## Serum metabolites (negative-mode reversed phase) in adult male mice after maternal and postweaning high-fat diet

Male offspring of dams fed a control or high-fat diet during gestation, or during gestation and lactation, were weaned onto control or high-fat diet. Their serum was profiled at 11–12 weeks of age. The project examines how maternal obesity programmes Kupffer cells and promotes fatty liver in adulthood.

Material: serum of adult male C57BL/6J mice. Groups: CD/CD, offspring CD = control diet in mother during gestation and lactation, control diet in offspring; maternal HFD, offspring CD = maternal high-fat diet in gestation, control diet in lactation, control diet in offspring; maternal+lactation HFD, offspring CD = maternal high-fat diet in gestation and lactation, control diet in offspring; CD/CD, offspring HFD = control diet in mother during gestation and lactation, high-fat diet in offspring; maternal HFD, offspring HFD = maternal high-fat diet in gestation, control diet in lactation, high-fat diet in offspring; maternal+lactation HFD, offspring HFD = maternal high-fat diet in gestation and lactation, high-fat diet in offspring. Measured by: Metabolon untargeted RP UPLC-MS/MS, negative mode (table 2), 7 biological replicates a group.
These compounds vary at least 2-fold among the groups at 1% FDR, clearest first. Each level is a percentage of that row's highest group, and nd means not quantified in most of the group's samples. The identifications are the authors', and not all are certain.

| metabolite | CD/CD, offspring CD | maternal HFD, offspring CD | maternal+lactation HFD, offspring CD | CD/CD, offspring HFD | maternal HFD, offspring HFD | maternal+lactation HFD, offspring HFD |
| --- | --- | --- | --- | --- | --- | --- |
| Catechol sulfate | 80 | 100 | 34 | 12 | 18 | 9 |
| Nonadecanedioic acid | 27 | 7 | 40 | 100 | 59 | 83 |
| FA 11:1 | 49 | 25 | 28 | 85 | 81 | 100 |
| Methyl vanillate sulfate | 42 | 8 | 21 | 100 | 16 | 43 |
| LPI 18:1 | 39 | 35 | 31 | 89 | 100 | 79 |
| FA 20:2 | 38 | 47 | 21 | 83 | 100 | 76 |
| 2-Hydroxyarachidic acid (tentative) | 24 | 32 | 38 | 100 | 56 | 87 |
| 4-Hydroxyhippuric acid | 44 | 22 | 18 | 100 | 31 | 73 |
| 3-Hydroxystearic acid | 46 | 75 | 100 | 29 | 32 | 35 |
| FA 14:1 | 20 | 46 | 55 | 78 | 100 | 88 |
| FA 20:0 | 61 | 40 | 20 | 100 | 76 | 68 |
| FA 17:0 | 53 | 34 | 35 | 90 | 100 | 81 |
| Stearic acid | 60 | 49 | 33 | 94 | 100 | 82 |
| 2-Hydroxybehenic acid | 36 | 39 | 54 | 100 | 93 | 97 |
| 3-Hydroxydodecanoic acid | 53 | 25 | 68 | 92 | 96 | 100 |
| FA 17:1 | 31 | 44 | 33 | 79 | 100 | 73 |
| Nonadecanoic acid | 69 | 34 | 34 | 100 | 77 | 69 |
| 4-Hydroxyphenylpyruvic acid | 100 | 44 | 84 | 92 | 27 | 43 |
| FA 22:5 | 41 | 48 | 34 | 90 | 100 | 87 |
| FA 19:1 | 42 | 46 | 34 | 78 | 100 | 74 |
| FA 22:2 | 58 | 47 | 36 | 100 | 97 | 100 |
| 3-Hydroxyoctanoic acid | 72 | 29 | 54 | 100 | 82 | 74 |
| FA 22:1 | 62 | 52 | 31 | 100 | 94 | 85 |
| DHA | 52 | 72 | 30 | 87 | 100 | 81 |
| 3-Hydroxy-2-ethylpropionic acid | 46 | 38 | 42 | 100 | 71 | 71 |
| LPE O-16:0 (tentative) | 61 | 61 | 39 | 100 | 98 | 85 |
| N-Palmitoleoyltaurine (tentative) | 79 | 60 | 100 | 39 | 55 | 46 |
| Arachidonic acid | 55 | 67 | 40 | 87 | 100 | 93 |
| LPA 18:2 (tentative) | 58 | 38 | 43 | 100 | 68 | 90 |
| LPE 18:0 (tentative) | 62 | 72 | 40 | 100 | 88 | 78 |
| FA 22:4 | 48 | 57 | 48 | 81 | 100 | 82 |

Free long-chain fatty acids, including stearic, arachidic, heptadecanoic, arachidonic and docosahexaenoic acids, are higher in offspring fed high-fat diet. Catechol sulfate, a conjugate of microbially processed dietary polyphenols, is markedly lower in offspring on high-fat diet, and also in those whose dams ate high-fat diet through lactation. Plant-derived and microbial compounds probably track the different composition of the diets.